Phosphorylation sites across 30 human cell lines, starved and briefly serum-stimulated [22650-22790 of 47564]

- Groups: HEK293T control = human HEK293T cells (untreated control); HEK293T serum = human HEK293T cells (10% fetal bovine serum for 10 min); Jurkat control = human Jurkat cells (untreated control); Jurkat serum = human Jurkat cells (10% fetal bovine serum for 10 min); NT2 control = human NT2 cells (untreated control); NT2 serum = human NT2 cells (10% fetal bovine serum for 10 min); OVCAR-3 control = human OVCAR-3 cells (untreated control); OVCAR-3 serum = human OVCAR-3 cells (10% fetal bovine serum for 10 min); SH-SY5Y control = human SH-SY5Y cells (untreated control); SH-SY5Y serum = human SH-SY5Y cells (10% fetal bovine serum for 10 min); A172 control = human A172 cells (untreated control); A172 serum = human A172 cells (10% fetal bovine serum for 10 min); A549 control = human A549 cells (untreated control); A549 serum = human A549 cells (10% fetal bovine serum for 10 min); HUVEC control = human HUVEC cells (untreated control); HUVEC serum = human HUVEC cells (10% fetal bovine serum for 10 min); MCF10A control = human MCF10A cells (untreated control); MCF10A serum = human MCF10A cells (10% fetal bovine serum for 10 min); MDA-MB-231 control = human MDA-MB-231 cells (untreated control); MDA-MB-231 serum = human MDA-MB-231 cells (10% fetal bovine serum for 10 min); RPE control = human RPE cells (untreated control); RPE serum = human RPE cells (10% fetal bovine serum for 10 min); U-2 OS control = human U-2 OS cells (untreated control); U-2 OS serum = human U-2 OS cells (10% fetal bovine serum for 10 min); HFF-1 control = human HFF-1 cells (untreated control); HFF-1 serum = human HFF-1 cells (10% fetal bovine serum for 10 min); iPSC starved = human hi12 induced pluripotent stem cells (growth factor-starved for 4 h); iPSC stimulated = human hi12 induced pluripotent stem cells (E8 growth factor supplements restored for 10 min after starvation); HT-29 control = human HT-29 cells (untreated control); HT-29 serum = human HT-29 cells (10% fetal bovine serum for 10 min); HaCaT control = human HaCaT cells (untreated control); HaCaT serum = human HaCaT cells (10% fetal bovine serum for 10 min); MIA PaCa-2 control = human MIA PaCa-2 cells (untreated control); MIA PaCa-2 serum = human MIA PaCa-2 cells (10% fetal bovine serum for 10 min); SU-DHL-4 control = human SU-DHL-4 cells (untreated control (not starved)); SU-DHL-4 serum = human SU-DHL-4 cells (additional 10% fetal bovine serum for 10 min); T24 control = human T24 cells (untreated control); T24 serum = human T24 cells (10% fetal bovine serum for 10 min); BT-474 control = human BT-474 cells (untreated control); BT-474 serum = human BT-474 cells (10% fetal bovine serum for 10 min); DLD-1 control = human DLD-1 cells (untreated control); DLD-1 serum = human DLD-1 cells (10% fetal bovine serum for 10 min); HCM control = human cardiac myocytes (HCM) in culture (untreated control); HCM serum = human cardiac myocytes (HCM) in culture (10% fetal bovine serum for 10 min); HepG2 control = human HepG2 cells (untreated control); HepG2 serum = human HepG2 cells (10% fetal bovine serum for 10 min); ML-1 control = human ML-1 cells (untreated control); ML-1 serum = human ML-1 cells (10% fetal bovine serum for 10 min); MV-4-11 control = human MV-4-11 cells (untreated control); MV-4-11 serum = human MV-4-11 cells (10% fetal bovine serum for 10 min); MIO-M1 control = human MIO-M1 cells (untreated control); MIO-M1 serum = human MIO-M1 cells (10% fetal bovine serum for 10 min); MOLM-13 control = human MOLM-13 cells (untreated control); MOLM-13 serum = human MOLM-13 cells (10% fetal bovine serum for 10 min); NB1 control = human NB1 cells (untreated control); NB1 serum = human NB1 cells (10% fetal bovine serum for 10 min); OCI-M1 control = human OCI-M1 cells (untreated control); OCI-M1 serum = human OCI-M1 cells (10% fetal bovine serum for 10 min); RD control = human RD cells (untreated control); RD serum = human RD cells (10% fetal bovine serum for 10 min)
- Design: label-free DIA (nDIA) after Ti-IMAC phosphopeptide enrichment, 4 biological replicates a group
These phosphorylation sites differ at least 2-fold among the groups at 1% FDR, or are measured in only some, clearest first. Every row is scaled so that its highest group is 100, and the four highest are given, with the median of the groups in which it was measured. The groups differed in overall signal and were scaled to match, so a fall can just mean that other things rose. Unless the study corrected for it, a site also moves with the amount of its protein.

gene	residue	protein_id	protein_name	levels
RANBP2	S2270	P49792	E3 SUMO-protein ligase RanBP2	MIA PaCa-2 control (100), iPSC starved (96), iPSC stimulated (95), HaCaT serum (89), median of 58 (36)
TACC2	S2134	O95359	Transforming acidic coiled-coil-containing protein 2	HaCaT serum (100), NT2 serum (95), HaCaT control (67), RD serum (55), median of 16 (25)
PRKCSH	S442	P14314	Glucosidase 2 subunit beta	OCI-M1 serum (100), OCI-M1 control (90), MOLM-13 serum (75), HepG2 serum (69), median of 16 (13)
HJURP	S686	Q8NCD3	Holliday junction recognition protein	T24 control (100), T24 serum (79), MIA PaCa-2 serum (75), MIA PaCa-2 control (67), median of 22 (24)
VGF	S209	O15240	Neurosecretory protein VGF	SH-SY5Y serum (100), NB1 control (83), NB1 serum (83), SH-SY5Y control (66), median of 6 (66)
FUBP3	S569	Q96I24	Far upstream element-binding protein 3	SU-DHL-4 control (100), SU-DHL-4 serum (89), A549 serum (83), A549 control (82), median of 56 (37)
XPO6	S208	Q96QU8	Exportin-6	A172 serum (100), MV-4-11 serum (96), HEK293T control (95), NT2 serum (92), median of 60 (58)
NUP205	S1857	Q92621	Nuclear pore complex protein Nup205	ML-1 control (100), MV-4-11 control (69), HepG2 control (57), NT2 control (56), median of 32 (33)
CTNNA1	S295	P35221	Catenin alpha-1	RPE control (100), iPSC stimulated (81), RPE serum (77), iPSC starved (74), median of 14 (59)
ACAP2	S521	Q15057	Arf-GAP with coiled-coil, ANK repeat and PH domain-containing protein 2	SU-DHL-4 control (100), HCM control (93), HUVEC control (88), HCM serum (86), median of 60 (34)
OGFR	S349	Q9NZT2	Opioid growth factor receptor	HaCaT serum (100), HaCaT control (99), HT-29 serum (87), HT-29 control (82), median of 60 (36)
WWC1	T895	Q8IX03	Protein KIBRA	A549 control (100), A549 serum (95), BT-474 serum (62), OVCAR-3 control (61), median of 32 (18)
SWAP70	S388	Q9UH65	Switch-associated protein 70	SU-DHL-4 serum (100), SU-DHL-4 control (53), HaCaT serum (3), HaCaT control (2), median of 6 (2)
MAST2	S1541	Q6P0Q8	Microtubule-associated serine/threonine-protein kinase 2	MIA PaCa-2 control (100), MIA PaCa-2 serum (70), A549 control (57), NT2 serum (53), median of 22 (21)
PRAG1	S231	Q86YV5	Inactive tyrosine-protein kinase PRAG1	ML-1 control (100), DLD-1 control (97), ML-1 serum (77), DLD-1 serum (75), median of 26 (15)
GAREM1	S546	Q9H706	GRB2-associated and regulator of MAPK protein 1	SH-SY5Y control (100), SH-SY5Y serum (75), HT-29 control (13), ML-1 control (10), median of 18 (4)
MFN1	S6	Q8IWA4	Mitofusin-1	NB1 control (100), MIO-M1 control (89), OVCAR-3 control (86), MIO-M1 serum (73), median of 18 (43)
ACTA2	S62	P62736	Actin, aortic smooth muscle	SU-DHL-4 control (100), SU-DHL-4 serum (98), HEK293T serum (34), Jurkat control (28), median of 20 (9)
NEFH	T768	P12036	Neurofilament heavy polypeptide	NB1 control (100), NB1 serum (93), SH-SY5Y control (10), SH-SY5Y serum (10), median of 6 (10)
ZBTB7A	S526	O95365	Zinc finger and BTB domain-containing protein 7A	HT-29 serum (100), HFF-1 control (97), HT-29 control (95), MOLM-13 control (93), median of 60 (50)
YWHAG	S71	P61981	14-3-3 protein gamma	SH-SY5Y control (100), SU-DHL-4 control (81), ML-1 control (63), A172 control (48), median of 52 (10)
FLG	S165	P20930	Filaggrin	OVCAR-3 serum (100), OVCAR-3 control (95), HaCaT control (46), HaCaT serum (41), median of 6 (41)
PRR12	T224	Q9ULL5	Proline-rich protein 12	HT-29 control (100), SH-SY5Y control (95), iPSC stimulated (89), SU-DHL-4 serum (86), median of 24 (21)
CLNS1A	S198	P54105	Methylosome subunit pICln	OVCAR-3 serum (100), OVCAR-3 control (78), A172 serum (20), iPSC starved (13), median of 16 (7)
FKBP4	S15	Q02790	Peptidyl-prolyl cis-trans isomerase FKBP4	BT-474 control (100), HepG2 control (71), NT2 serum (69), NT2 control (58), median of 46 (20)
AHCTF1	S1142	Q8WYP5	Protein ELYS	A549 control (100), HEK293T serum (99), A549 serum (96), MIA PaCa-2 serum (96), median of 60 (59)
SPAG9	S733	O60271	C-Jun-amino-terminal kinase-interacting protein 4	HEK293T control (100), MDA-MB-231 control (92), HFF-1 control (86), A549 control (70), median of 60 (39)
CEP131	S78	Q9UPN4	Centrosomal protein of 131 kDa	T24 serum (100), HT-29 serum (71), T24 control (66), ML-1 serum (64), median of 60 (33)
KIAA1191	S183	Q96A73	Putative monooxygenase p33MONOX	NB1 serum (100), NB1 control (100), MCF10A control (79), MCF10A serum (71), median of 54 (22)
FARSA	S301	Q9Y285	Phenylalanine--tRNA ligase alpha subunit	HEK293T serum (100), HEK293T control (89), DLD-1 control (75), MV-4-11 control (73), median of 60 (31)
CNNM3	S700	Q8NE01	Metal transporter CNNM3	HepG2 serum (100), HepG2 control (98), HT-29 control (61), HT-29 serum (56), median of 60 (25)
CTNND1	Y904	O60716	Catenin delta-1	HT-29 control (100), MCF10A control (99), HT-29 serum (78), MCF10A serum (69), median of 12 (16)
SEC16A	T593	O15027	Protein transport protein Sec16A	BT-474 serum (100), HFF-1 serum (79), Jurkat control (63), BT-474 control (61), median of 60 (26)
ZNF692	S231	Q9BU19	Zinc finger protein 692	OCI-M1 serum (100), OCI-M1 control (98), NB1 serum (93), NB1 control (93), median of 56 (31)
MIA3	S1741	Q5JRA6	Transport and Golgi organization protein 1 homolog	HFF-1 control (100), HCM control (76), HUVEC control (75), HUVEC serum (70), median of 58 (27)
PKP4	Y224	Q99569	Plakophilin-4	RPE control (100), MDA-MB-231 control (94), BT-474 control (88), MDA-MB-231 serum (83), median of 42 (22)
KIF5B	T405	P33176	Kinesin-1 heavy chain	HaCaT control (100), T24 control (97), RPE serum (85), HepG2 serum (76), median of 30 (32)
ARHGEF5	S521	Q12774	Rho guanine nucleotide exchange factor 5	MCF10A serum (100), OVCAR-3 serum (79), MCF10A control (59), DLD-1 serum (34), median of 16 (23)
NES	S51	P48681	Nestin	RD serum (100), RD control (93), iPSC starved (41), iPSC stimulated (34), median of 18 (10)
HSPA12A	S23	O43301	Heat shock 70 kDa protein 12A	ML-1 serum (100), ML-1 control (97), SH-SY5Y serum (84), SH-SY5Y control (74), median of 14 (32)
SMTNL2	S344	Q2TAL5	Smoothelin-like protein 2	OVCAR-3 control (100), HEK293T serum (85), HEK293T control (84), OVCAR-3 serum (80), median of 20 (33)
NDRG3	S338	Q9UGV2	Protein NDRG3	Jurkat control (100), HaCaT control (84), Jurkat serum (67), HEK293T control (59), median of 12 (19)
ATXN10	S448	Q9UBB4	Ataxin-10	HaCaT serum (100), MDA-MB-231 control (98), DLD-1 serum (91), HEK293T serum (80), median of 34 (39)
UBR4	S2718	Q5T4S7	E3 ubiquitin-protein ligase UBR4	ML-1 control (100), A172 serum (97), ML-1 serum (87), NB1 serum (72), median of 28 (26)
ARAF	S162	P10398	Serine/threonine-protein kinase A-Raf	MDA-MB-231 control (100), MDA-MB-231 serum (90), HCM serum (88), HFF-1 serum (75), median of 40 (13)
SOX6	S442	P35712	Transcription factor SOX-6	MIO-M1 control (100), HepG2 control (92), RD control (86), RD serum (85), median of 14 (55)
ZC3HAV1	S275	Q7Z2W4	Zinc finger CCCH-type antiviral protein 1	Jurkat control (100), HCM serum (83), Jurkat serum (75), RD control (75), median of 60 (35)
FGD6	S231	Q6ZV73	FYVE, RhoGEF and PH domain-containing protein 6	A549 control (100), A549 serum (68), NT2 control (67), NT2 serum (66), median of 22 (25)
SETD5	S865	Q9C0A6	Histone-lysine N-methyltransferase SETD5	MV-4-11 control (100), MV-4-11 serum (98), NB1 serum (91), NB1 control (89), median of 60 (46)
ANKIB1	S785	Q9P2G1	Ankyrin repeat and IBR domain-containing protein 1	RPE serum (100), U-2 OS serum (96), U-2 OS control (85), OCI-M1 serum (81), median of 24 (32)
ZNF106	S1279	Q9H2Y7	Zinc finger protein 106	NT2 control (100), iPSC starved (93), iPSC stimulated (87), NT2 serum (79), median of 60 (33)
DTX2	Y214	Q86UW9	Probable E3 ubiquitin-protein ligase DTX2	MIO-M1 serum (100), MIO-M1 control (97), A549 control (87), A549 serum (68), median of 34 (24)
ARHGEF7	T603	Q14155	Rho guanine nucleotide exchange factor 7	HCM serum (100), BT-474 serum (80), HFF-1 serum (80), ML-1 serum (75), median of 60 (28)
POF1B	S83	Q8WVV4	Protein POF1B	HaCaT control (100), DLD-1 serum (24), DLD-1 control (22), A549 control (5), median of 6 (5)
RASEF	S393	Q8IZ41	Ras and EF-hand domain-containing protein	BT-474 control (100), BT-474 serum (90), OVCAR-3 control (50), DLD-1 control (46), median of 16 (14)
SPECC1	S425	Q5M775	Cytospin-B	RPE control (100), MIO-M1 control (95), RPE serum (94), MIO-M1 serum (88), median of 30 (24)
LRPPRC	T1136	P42704	Leucine-rich PPR motif-containing protein, mitochondrial	OCI-M1 serum (100), HepG2 serum (92), OCI-M1 control (90), HepG2 control (75), median of 36 (32)
CASKIN1	T1065	Q8WXD9	Caskin-1	NB1 control (100), NB1 serum (84), HepG2 serum (28), HEK293T control (16), median of 18 (3)
PRRC2C	S1246	Q9Y520	Protein PRRC2C	MV-4-11 serum (100), NT2 serum (97), OCI-M1 control (88), MV-4-11 control (86), median of 32 (29)
RBFOX2	T7	O43251	RNA binding protein fox-1 homolog 2	HFF-1 serum (100), HCM serum (88), RPE serum (15), NB1 serum (14), median of 18 (2)
ANK2	S919	Q01484	Ankyrin-2	NB1 serum (100), NB1 control (88), RD serum (43), HCM control (41), median of 22 (18)
TMEM221	S260	A6NGB7	Transmembrane protein 221	OVCAR-3 control (100), OVCAR-3 serum (84), DLD-1 serum (51), A549 serum (29), median of 10 (20)
SNX12	S2	Q9UMY4	Sorting nexin-12	MIA PaCa-2 serum (100), HaCaT control (98), MIA PaCa-2 control (94), HaCaT serum (79), median of 14 (43)
RIPK4	S424	P57078	Receptor-interacting serine/threonine-protein kinase 4	HaCaT serum (100), HaCaT control (71), A549 serum (54), HT-29 control (50), median of 18 (20)
TMTC1	S259	Q8IUR5	Protein O-mannosyl-transferase TMTC1	HFF-1 serum (100), HFF-1 control (85), HCM serum (50), OVCAR-3 serum (40), median of 18 (20)
AFAP1L2	S796	Q8N4X5	Actin filament-associated protein 1-like 2	ML-1 serum (100), ML-1 control (68), HaCaT control (22), HaCaT serum (21), median of 12 (5)
AFF4	S1058	Q9UHB7	AF4/FMR2 family member 4	MIO-M1 serum (100), MIA PaCa-2 serum (94), MCF10A control (92), NB1 serum (91), median of 60 (54)
RFTN2	S470	Q52LD8	Raftlin-2	HCM serum (100), HCM control (76), MIO-M1 serum (65), MIO-M1 control (36), median of 12 (19)
RAI1	S571	Q7Z5J4	Retinoic acid-induced protein 1	MV-4-11 serum (100), Jurkat serum (90), Jurkat control (79), MV-4-11 control (78), median of 18 (28)
MPRIP	T348	Q6WCQ1	Myosin phosphatase Rho-interacting protein	HFF-1 serum (100), RPE serum (19), HCM serum (13), HFF-1 control (13), median of 18 (4)
METTL18	S77	O95568	Histidine protein methyltransferase 1 homolog	BT-474 serum (100), BT-474 control (73), OCI-M1 serum (58), iPSC stimulated (58), median of 18 (19)
ARID4A	T133	P29374	AT-rich interactive domain-containing protein 4A	MOLM-13 control (100), MOLM-13 serum (99), SU-DHL-4 serum (47), OCI-M1 control (38), median of 34 (14)
NRK	S855	Q7Z2Y5	Nik-related protein kinase	ML-1 control (100), NT2 control (82), ML-1 serum (75), NT2 serum (67), median of 16 (24)
DNAJB1	S171	P25685	DnaJ homolog subfamily B member 1	MCF10A control (100), HaCaT control (86), MCF10A serum (80), HT-29 control (79), median of 28 (18)
NIBAN1	T152	Q9BZQ8	Protein Niban 1	MIO-M1 control (100), MIO-M1 serum (89), HCM control (88), HCM serum (71), median of 20 (13)
RAF1	T638	P04049	RAF proto-oncogene serine/threonine-protein kinase	NB1 serum (100), NB1 control (61), A172 serum (23), A172 control (4), median of 6 (4)
YBX1	S209	P67809	Y-box-binding protein 1	A172 serum (100), HCM serum (95), A172 control (90), RPE serum (81), median of 60 (36)
WDR20	S445	Q8TBZ3	WD repeat-containing protein 20	HT-29 control (100), HT-29 serum (77), DLD-1 control (62), OVCAR-3 control (58), median of 34 (13)
AP1M2	T154	Q9Y6Q5	AP-1 complex subunit mu-2	BT-474 serum (100), BT-474 control (88), OVCAR-3 control (26), HaCaT control (25), median of 14 (17)
KMT2D	S1606	O14686	Histone-lysine N-methyltransferase 2D	MV-4-11 serum (100), MV-4-11 control (96), SU-DHL-4 control (93), SU-DHL-4 serum (84), median of 52 (44)
PBRM1	S1453	Q86U86	Protein polybromo-1	SH-SY5Y control (100), SU-DHL-4 control (100), SU-DHL-4 serum (94), SH-SY5Y serum (79), median of 60 (20)
LAD1	S251	O00515	Ladinin-1	OVCAR-3 serum (100), HT-29 control (81), OVCAR-3 control (76), HT-29 serum (61), median of 14 (15)
TACC2	T2458	O95359	Transforming acidic coiled-coil-containing protein 2	MCF10A serum (100), MCF10A control (57), A549 serum (46), A549 control (36), median of 24 (14)
PABIR1	S189	Q96E09	PPP2R1A-PPP2R2A-interacting phosphatase regulator 1	HT-29 serum (100), HT-29 control (99), ML-1 control (87), SU-DHL-4 control (87), median of 60 (35)
PPP6R2	S289	O75170	Serine/threonine-protein phosphatase 6 regulatory subunit 2	RPE control (100), RPE serum (89), HepG2 control (76), HepG2 serum (74), median of 60 (34)
RPL13	T107	P26373	Large ribosomal subunit protein eL13	OCI-M1 control (100), U-2 OS serum (67), MOLM-13 serum (65), MIA PaCa-2 serum (62), median of 24 (30)
PRRC2B	S1470	Q5JSZ5	Protein PRRC2B	HEK293T serum (100), HEK293T control (89), HaCaT control (82), HaCaT serum (75), median of 58 (36)
ALKBH5	S350	Q6P6C2	RNA demethylase ALKBH5	MIO-M1 serum (100), MIO-M1 control (82), MDA-MB-231 serum (57), HaCaT control (54), median of 46 (25)
C1orf198	S35	Q9H425	Uncharacterized protein C1orf198	HFF-1 control (100), HFF-1 serum (81), MIO-M1 serum (76), MIO-M1 control (70), median of 12 (10)
SENP3	T229	Q9H4L4	Sentrin-specific protease 3	NB1 control (100), OCI-M1 control (99), DLD-1 control (95), A549 control (75), median of 36 (30)
EIF3H	S254	O15372	Eukaryotic translation initiation factor 3 subunit H	SH-SY5Y serum (100), MOLM-13 control (56), OCI-M1 control (40), Jurkat serum (39), median of 36 (20)
ESS2	T419	Q96DF8	Splicing factor ESS-2 homolog	SU-DHL-4 serum (100), SU-DHL-4 control (94), Jurkat control (57), T24 serum (33), median of 18 (21)
NSD2	T544	O96028	Histone-lysine N-methyltransferase NSD2	NT2 serum (100), SH-SY5Y control (84), Jurkat control (83), Jurkat serum (69), median of 42 (11)
KMT2A	S161	Q03164	Histone-lysine N-methyltransferase 2A	SH-SY5Y serum (100), T24 serum (95), Jurkat control (83), T24 control (79), median of 20 (18)
OXTR	S370	P30559	Oxytocin receptor	HFF-1 control (100), A172 serum (35), A172 control (33), HFF-1 serum (22), median of 8 (17)
TBC1D16	S103	Q8TBP0	TBC1 domain family member 16	HCM serum (100), NB1 serum (83), iPSC stimulated (59), NB1 control (55), median of 20 (15)
FLNB	S1172	O75369	Filamin-B	HUVEC control (100), HUVEC serum (85), MCF10A control (32), RPE control (27), median of 12 (7)
PACS2	S368	Q86VP3	Phosphofurin acidic cluster sorting protein 2	MCF10A serum (100), HFF-1 serum (78), OVCAR-3 serum (38), RPE serum (33), median of 12 (11)
CCDC88A	S1675	Q3V6T2	Girdin	RD control (100), HCM control (98), A172 control (95), NB1 control (91), median of 54 (44)
NCOR2	S2453	Q9Y618	Nuclear receptor corepressor 2	HFF-1 control (100), BT-474 control (96), RPE control (91), ML-1 control (87), median of 58 (38)
SRRM2	S1122	Q9UQ35	Serine/arginine repetitive matrix protein 2	SH-SY5Y control (100), SU-DHL-4 control (81), HEK293T control (79), SU-DHL-4 serum (68), median of 32 (21)
RBM15B	S109	Q8NDT2	Putative RNA-binding protein 15B	SH-SY5Y control (100), HT-29 serum (91), Jurkat control (90), T24 control (86), median of 60 (25)
IRS1	S1043	P35568	Insulin receptor substrate 1	MDA-MB-231 control (100), MDA-MB-231 serum (88), U-2 OS control (84), RD control (82), median of 20 (39)
SEPTIN4	T434	O43236	Septin-4	MIO-M1 serum (100), MIO-M1 control (81), iPSC stimulated (44), ML-1 serum (43), median of 20 (15)
TBXA2R	T337	P21731	Thromboxane A2 receptor	MIO-M1 control (100), A172 control (90), HFF-1 control (66), A172 serum (53), median of 20 (18)
BAIAP2L1	T118	Q9UHR4	BAR/IMD domain-containing adapter protein 2-like 1	U-2 OS serum (100), A549 control (89), U-2 OS control (82), HEK293T serum (81), median of 24 (47)
HIVEP1	S537	P15822	Zinc finger protein 40	A172 control (100), HepG2 control (91), MIA PaCa-2 control (80), DLD-1 control (75), median of 30 (48)
TICRR	T1105	Q7Z2Z1	Treslin	HEK293T control (100), HEK293T serum (89), NT2 control (82), NT2 serum (71), median of 46 (20)
MMACHC	S279	Q9Y4U1	Cyanocobalamin reductase / alkylcobalamin dealkylase	HEK293T control (100), OVCAR-3 serum (61), Jurkat control (46), MIA PaCa-2 control (41), median of 18 (6)
MADD	S1239	Q8WXG6	MAP kinase-activating death domain protein	MIA PaCa-2 serum (100), HaCaT control (76), NB1 control (76), A549 control (70), median of 60 (38)
NHSL3	S263	Q9P206	NHS-like protein 3	RPE control (100), ML-1 control (92), ML-1 serum (84), U-2 OS control (77), median of 46 (28)
ROBO1	S940	Q9Y6N7	Roundabout homolog 1	HepG2 serum (100), HepG2 control (96), MIO-M1 serum (60), MIO-M1 control (59), median of 48 (28)
ZBTB14	T235	O43829	Zinc finger and BTB domain-containing protein 14	SU-DHL-4 serum (100), SU-DHL-4 control (99), HepG2 control (66), HepG2 serum (57), median of 58 (22)
ATG16L1	S287	Q676U5	Autophagy-related protein 16-1	HepG2 serum (100), MCF10A serum (96), NT2 serum (95), NT2 control (92), median of 46 (25)
MAP3K1	S250	Q13233	Mitogen-activated protein kinase kinase kinase 1	SU-DHL-4 serum (100), SH-SY5Y control (88), SU-DHL-4 control (85), SH-SY5Y serum (57), median of 38 (9)
ARID1B	S854	Q8NFD5	AT-rich interactive domain-containing protein 1B	SU-DHL-4 control (100), MOLM-13 serum (37), SU-DHL-4 serum (<1), MOLM-13 control (<1)
CHAMP1	S217	Q96JM3	Chromosome alignment-maintaining phosphoprotein 1	iPSC starved (100), SH-SY5Y control (98), RD control (88), HEK293T control (81), median of 22 (22)
HIVEP1	S1874	P15822	Zinc finger protein 40	SU-DHL-4 control (100), HUVEC serum (88), HUVEC control (76), MIO-M1 control (66), median of 32 (20)
ADSS2	S448	P30520	Adenylosuccinate synthetase isozyme 2	HaCaT serum (100), HEK293T control (76), HaCaT control (74), NT2 control (58), median of 30 (14)
CCSER2	S488	Q9H7U1	Serine-rich coiled-coil domain-containing protein 2	BT-474 serum (100), A172 control (69), A172 serum (65), BT-474 control (65), median of 42 (12)
TANC2	S430	Q9HCD6	Protein TANC2	U-2 OS control (100), HFF-1 control (100), RD control (86), RD serum (73), median of 18 (51)
DNM1	S778	Q05193	Dynamin-1	HT-29 serum (100), SH-SY5Y control (76), HaCaT control (38), HT-29 control (35), median of 16 (16)
AHNAK	S3509	Q09666	Neuroblast differentiation-associated protein AHNAK	MCF10A serum (100), U-2 OS serum (63), MIO-M1 serum (50), RPE serum (45), median of 24 (12)
GOLGB1	S3124	Q14789	Golgin subfamily B member 1	MCF10A control (100), ML-1 control (80), ML-1 serum (63), MCF10A serum (52), median of 12 (3)
TCF25	T106	Q9BQ70	Ribosome quality control complex subunit TCF25	Jurkat control (100), T24 serum (93), SU-DHL-4 serum (80), Jurkat serum (71), median of 30 (24)
GLIPR2	S123	Q9H4G4	Golgi-associated plant pathogenesis-related protein 1	HFF-1 control (100), HFF-1 serum (81), HCM control (15), U-2 OS control (11), median of 10 (7)
MYCBP2	S3505	O75592	E3 ubiquitin-protein ligase MYCBP2	HFF-1 serum (100), MCF10A serum (97), MCF10A control (90), MV-4-11 serum (89), median of 60 (31)
CENPB	S156	P07199	Major centromere autoantigen B	T24 control (100), MCF10A control (91), A549 control (90), MV-4-11 serum (78), median of 60 (36)
MED14	S1128	O60244	Mediator of RNA polymerase II transcription subunit 14	SU-DHL-4 serum (100), SU-DHL-4 control (93), A172 serum (76), SH-SY5Y control (68), median of 60 (40)
FKBPL	T3	Q9UIM3	FK506-binding protein-like	HaCaT control (100), SH-SY5Y control (96), SH-SY5Y serum (69), HEK293T control (52), median of 34 (18)
TUBA1B	T361	P68363	Tubulin alpha-1B chain	MOLM-13 control (100), MOLM-13 serum (96), OCI-M1 control (60), OCI-M1 serum (51), median of 14 (32)
PLLP	S9	Q9Y342	Plasmolipin	HepG2 serum (100), HepG2 control (86), OVCAR-3 control (21), OVCAR-3 serum (11), median of 8 (4)
MSL2	S211	Q9HCI7	E3 ubiquitin-protein ligase MSL2	SU-DHL-4 control (100), SU-DHL-4 serum (95), Jurkat serum (93), MV-4-11 serum (82), median of 58 (33)
WBP1	S112	Q96G27	WW domain-binding protein 1	HCM control (100), HCM serum (57), NB1 control (38), BT-474 control (30), median of 18 (4)
OTUD5	S64	Q96G74	OTU domain-containing protein 5	HEK293T control (100), HEK293T serum (79), A172 control (73), NT2 control (68), median of 60 (24)
SAE1	S185	Q9UBE0	SUMO-activating enzyme subunit 1	HT-29 serum (100), MIA PaCa-2 control (68), HT-29 control (61), OCI-M1 control (49), median of 22 (20)
KMT2E	S1070	Q8IZD2	Inactive histone-lysine N-methyltransferase 2E	Jurkat serum (100), SH-SY5Y control (98), Jurkat control (78), HEK293T control (66), median of 24 (7)
CASC3	S45	O15234	Protein CASC3	Jurkat control (100), Jurkat serum (97), MV-4-11 control (81), MV-4-11 serum (80), median of 50 (39)
ABCC5	T513	O15440	ATP-binding cassette sub-family C member 5	NT2 control (100), NT2 serum (92), HaCaT control (82), MDA-MB-231 control (75), median of 36 (27)
MADD	T1066	Q8WXG6	MAP kinase-activating death domain protein	HaCaT control (100), HaCaT serum (92), T24 control (85), HT-29 serum (69), median of 32 (27)
KIF13B	S661	Q9NQT8	Kinesin-like protein KIF13B	Jurkat control (100), Jurkat serum (97), BT-474 control (85), BT-474 serum (77), median of 18 (19)